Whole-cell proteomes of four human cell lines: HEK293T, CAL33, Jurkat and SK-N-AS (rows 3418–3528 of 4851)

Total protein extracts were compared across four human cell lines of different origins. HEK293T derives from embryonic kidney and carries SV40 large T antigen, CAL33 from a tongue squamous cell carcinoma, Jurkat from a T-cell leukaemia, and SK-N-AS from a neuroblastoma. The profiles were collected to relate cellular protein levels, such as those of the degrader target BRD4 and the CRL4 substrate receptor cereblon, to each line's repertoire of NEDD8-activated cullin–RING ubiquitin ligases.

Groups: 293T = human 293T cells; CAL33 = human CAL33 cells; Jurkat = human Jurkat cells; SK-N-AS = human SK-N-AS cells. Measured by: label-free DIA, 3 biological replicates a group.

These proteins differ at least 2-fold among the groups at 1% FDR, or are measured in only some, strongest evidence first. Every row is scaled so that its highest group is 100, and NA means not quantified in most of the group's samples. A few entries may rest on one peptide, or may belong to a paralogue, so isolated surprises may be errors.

| gene | protein | 293T | CAL33 | Jurkat | SK-N-AS |
| --- | --- | --- | --- | --- | --- |
| DNPH1 | 5-hydroxymethyl-dUMP N-hydrolase | 100 | 48 | 44 | 38 |
| GNB1 | Guanine nucleotide-binding protein G(I)/G(S)/G(T) subunit beta-1 | 45 | 67 | 100 | 95 |
| RBBP6 | E3 ubiquitin-protein ligase RBBP6 | 93 | 88 | 100 | 48 |
| CCDC137 | Coiled-coil domain-containing protein 137 | 60 | 65 | 43 | 100 |
| SNX19 | Sorting nexin-19 | 23 | 47 | 61 | 100 |
| MALSU1 | Mitochondrial assembly of ribosomal large subunit protein 1 | 46 | 69 | 20 | 100 |
| FAM241A | Uncharacterized protein FAM241A | 69 | 29 | 28 | 100 |
| TTC5 | Tetratricopeptide repeat protein 5 | 71 | 38 | 100 | 72 |
| METTL1 | tRNA (guanine-N(7)-)-methyltransferase | 100 | 94 | 49 | 99 |
| KPNA4 | Importin subunit alpha-3 | 44 | 100 | 56 | 75 |
| MCM8 | DNA helicase MCM8 | 100 | 37 | 30 | 36 |
| ACP2 | Lysosomal acid phosphatase | 70 | 65 | 42 | 100 |
| ACVR1 | Activin receptor type-1 | NA | 53 | 25 | 100 |
| KCT2 | Keratinocyte-associated transmembrane protein 2 | 77 | 100 | 35 | 69 |
| LMNB1 | Lamin-B1 | 47 | 45 | 100 | 52 |
| HOOK3 | Protein Hook homolog 3 | 64 | 49 | 100 | 97 |
| RIOX1 | Ribosomal oxygenase 1 | NA | 50 | 100 | 62 |
| GBP6 | Guanylate-binding protein 6 | 33 | 100 | 16 | 37 |
| TRAF5 | TNF receptor-associated factor 5 | 25 | NA | 100 | 46 |
| TMPPE | Transmembrane protein with metallophosphoesterase domain | 69 | 92 | 100 | 24 |
| ARL2 | ADP-ribosylation factor-like protein 2 | 61 | 40 | 59 | 100 |
| PRRC1 | Protein PRRC1 | 63 | 48 | 87 | 100 |
| CCDC126 | Coiled-coil domain-containing protein 126 | 35 | 58 | 27 | 100 |
| ZGPAT | Zinc finger CCCH-type with G patch domain-containing protein | 58 | 90 | 100 | 48 |
| ZNF516 | Zinc finger protein 516 | 100 | 24 | 23 | NA |
| PCIF1 | mRNA (2'-O-methyladenosine-N(6)-)-methyltransferase | 41 | 77 | 100 | 49 |
| MRPL30 | Large ribosomal subunit protein uL30m | 85 | 100 | 38 | 68 |
| MYL12B | Myosin regulatory light chain 12B | 47 | 100 | 82 | 47 |
| ZNF436 | Zinc finger protein 436 | NA | 100 | 16 | 38 |
| RASA4 | Ras GTPase-activating protein 4 | 37 | 42 | 24 | 100 |
| GTF2E2 | Transcription initiation factor IIE subunit beta | 44 | 57 | 80 | 100 |
| DDHD2 | Triacylglycerol hydrolase DDHD2 | 100 | 48 | 87 | 41 |
| GTF3C3 | General transcription factor 3C polypeptide 3 | 100 | 44 | 93 | 83 |
| GEMIN2 | Gem-associated protein 2 | 100 | 47 | 38 | 41 |
| GUF1 | Translation factor GUF1, mitochondrial | 100 | 69 | 37 | 64 |
| RMND5A | E3 ubiquitin-protein transferase RMND5A | 72 | 50 | 100 | 44 |
| NDRG3 | Protein NDRG3 | 57 | 100 | 47 | 46 |
| IQSEC1 | IQ motif and SEC7 domain-containing protein 1 | 100 | 35 | 64 | 38 |
| DDX27 | Probable ATP-dependent RNA helicase DDX27 | 70 | 100 | 47 | 81 |
| VPS39 | Vam6/Vps39-like protein | 43 | 47 | 75 | 100 |
| DLGAP5 | Disks large-associated protein 5 | 100 | 50 | 79 | 49 |
| UQCRQ | Cytochrome b-c1 complex subunit 8 | 73 | 100 | 44 | 68 |
| CNNM3 | Metal transporter CNNM3 | 100 | 45 | 62 | 38 |
| HECA | Headcase protein homolog | 100 | 48 | 97 | 23 |
| TUT1 | Speckle targeted PIP5K1A-regulated poly(A) polymerase | 60 | 39 | 100 | 66 |
| APEH | Acylamino-acid-releasing enzyme | 48 | 59 | 100 | 74 |
| PYCR3 | Pyrroline-5-carboxylate reductase 3 | 74 | 100 | 45 | 56 |
| GTSF1 | Gametocyte-specific factor 1 | NA | NA | 39 | 100 |
| THEMIS2 | Protein THEMIS2 | 100 | 27 | NA | 20 |
| JMJD6 | Bifunctional arginine demethylase and lysyl-hydroxylase JMJD6 | 65 | 65 | 46 | 100 |
| GCSH | Glycine cleavage system H protein, mitochondrial | 71 | 35 | 50 | 100 |
| CKAP2L | Cytoskeleton-associated protein 2-like | 42 | 91 | 100 | 48 |
| MTMR6 | Phosphatidylinositol-3,5-bisphosphate 3-phosphatase MTMR6 | 42 | 46 | 52 | 100 |
| AIF1L | Allograft inflammatory factor 1-like | 100 | 34 | 68 | NA |
| ZNF512B | Zinc finger protein 512B | 71 | 100 | 67 | 40 |
| C2CD2L | Phospholipid transfer protein C2CD2L | 45 | 24 | 100 | 57 |
| GLMP | Glycosylated lysosomal membrane protein | 89 | 53 | 32 | 100 |
| HDGF | Hepatoma-derived growth factor | 42 | 87 | 49 | 100 |
| COQ3 | Ubiquinone biosynthesis O-methyltransferase, mitochondrial | 92 | 100 | 40 | 70 |
| SLC39A10 | Zinc transporter ZIP10 | 100 | 41 | 57 | 55 |
| ARHGEF28 | Rho guanine nucleotide exchange factor 28 | NA | 100 | NA | 18 |
| RNF181 | E3 ubiquitin-protein ligase RNF181 | 69 | 43 | 100 | 45 |
| EIF4G3 | Eukaryotic translation initiation factor 4 gamma 3 | 74 | 60 | 48 | 100 |
| PHB1 | Prohibitin 1 | 68 | 77 | 42 | 100 |
| ASB6 | Ankyrin repeat and SOCS box protein 6 | 100 | 37 | 39 | 95 |
| PBX1 | Pre-B-cell leukemia transcription factor 1 | 100 | 44 | 32 | 87 |
| KIN | DNA/RNA-binding protein KIN17 | 100 | 44 | 62 | 50 |
| ATAT1 | Alpha-tubulin N-acetyltransferase 1 | 41 | 27 | 46 | 100 |
| TM9SF4 | Transmembrane 9 superfamily member 4 | 44 | 100 | 55 | 88 |
| DBF4 | Protein DBF4 homolog A | 100 | 33 | 92 | 75 |
| MCUR1 | Mitochondrial calcium uniporter regulator 1 | 41 | 31 | 100 | 53 |
| CA4 | Carbonate dehydratase IV | 51 | 100 | 33 | 78 |
| PRPSAP1 | Phosphoribosyl pyrophosphate synthase-associated protein 1 | 63 | 45 | 64 | 100 |
| SPATA33 | Spermatogenesis-associated protein 33 | 42 | 100 | 71 | 33 |
| GLB1 | Beta-galactosidase | 100 | 48 | 82 | 65 |
| PCID2 | PCI domain-containing protein 2 | 45 | 50 | 100 | 85 |
| SYNRG | Synergin gamma | 44 | 56 | 100 | 75 |
| CCDC47 | PAT complex subunit CCDC47 | 75 | 91 | 46 | 100 |
| MCC | Colorectal mutant cancer protein | 30 | 100 | 54 | 35 |
| ILKAP | Integrin-linked kinase-associated serine/threonine phosphatase 2C | 71 | 90 | 100 | 48 |
| MARS2 | Methionine--tRNA ligase, mitochondrial | 84 | 62 | 100 | 41 |
| MRPL49 | Large ribosomal subunit protein mL49 | 80 | 100 | 39 | 68 |
| GTF2E1 | General transcription factor IIE subunit 1 | 42 | 51 | 64 | 100 |
| DNAJC30 | DnaJ homolog subfamily C member 30, mitochondrial | 40 | 100 | 16 | 33 |
| FPGS | Folylpolyglutamate synthase, mitochondrial | 34 | 59 | 100 | 31 |
| CWC25 | Pre-mRNA-splicing factor CWC25 homolog | 57 | 44 | 100 | 41 |
| PUM2 | Pumilio homolog 2 | 41 | 53 | 100 | 67 |
| PTPRJ | Receptor-type tyrosine-protein phosphatase eta | 27 | 16 | NA | 100 |
| YBEY | Endoribonuclease YbeY | 62 | 39 | 44 | 100 |
| BCR | Breakpoint cluster region protein | 72 | 96 | 100 | 42 |
| FKBP15 | FK506-binding protein 15 | 49 | 100 | 60 | 61 |
| C19orf25 | UPF0449 protein C19orf25 | 100 | 71 | 58 | 40 |
| ENPP4 | Bis(5'-adenosyl)-triphosphatase ENPP4 | 49 | 27 | 100 | 30 |
| ARHGAP10 | Rho GTPase-activating protein 10 | 46 | 80 | 35 | 100 |
| LPIN3 | Phosphatidate phosphatase LPIN3 | 19 | 100 | NA | NA |
| ITCH | E3 ubiquitin-protein ligase Itchy homolog | 46 | 100 | 53 | 47 |
| MAGED4 | Melanoma-associated antigen D4 | 100 | NA | 33 | 40 |
| HSBP1 | Heat shock factor-binding protein 1 | 65 | 100 | 88 | 44 |
| TTC9C | Tetratricopeptide repeat protein 9C | 51 | 39 | 100 | 51 |
| RAB21 | Ras-related protein Rab-21 | 48 | 100 | 72 | 77 |
| KIDINS220 | Kinase D-interacting substrate of 220 kDa | 66 | 74 | 45 | 100 |
| PCNT | Pericentrin | 94 | 43 | 100 | 58 |
| BIRC5 | Baculoviral IAP repeat-containing protein 5 | 100 | 46 | 88 | 56 |
| CBFB | Core-binding factor subunit beta | 42 | 56 | 100 | 63 |
| RAD51 | DNA repair protein RAD51 homolog 1 | 65 | 55 | 100 | 38 |
| YIPF4 | Protein YIPF4 | 32 | 65 | 43 | 100 |
| VKORC1 | Vitamin K epoxide reductase complex subunit 1 | 80 | 37 | 79 | 100 |
| DCAF16 | DDB1- and CUL4-associated factor 16 | 100 | 28 | 57 | 24 |
| FMC1 | Protein FMC1 homolog | 100 | 70 | 64 | 37 |
| MAPK14 | Mitogen-activated protein kinase 14 | 56 | 56 | 100 | 48 |
| NCOA2 | Nuclear receptor coactivator 2 | 85 | 100 | 33 | 60 |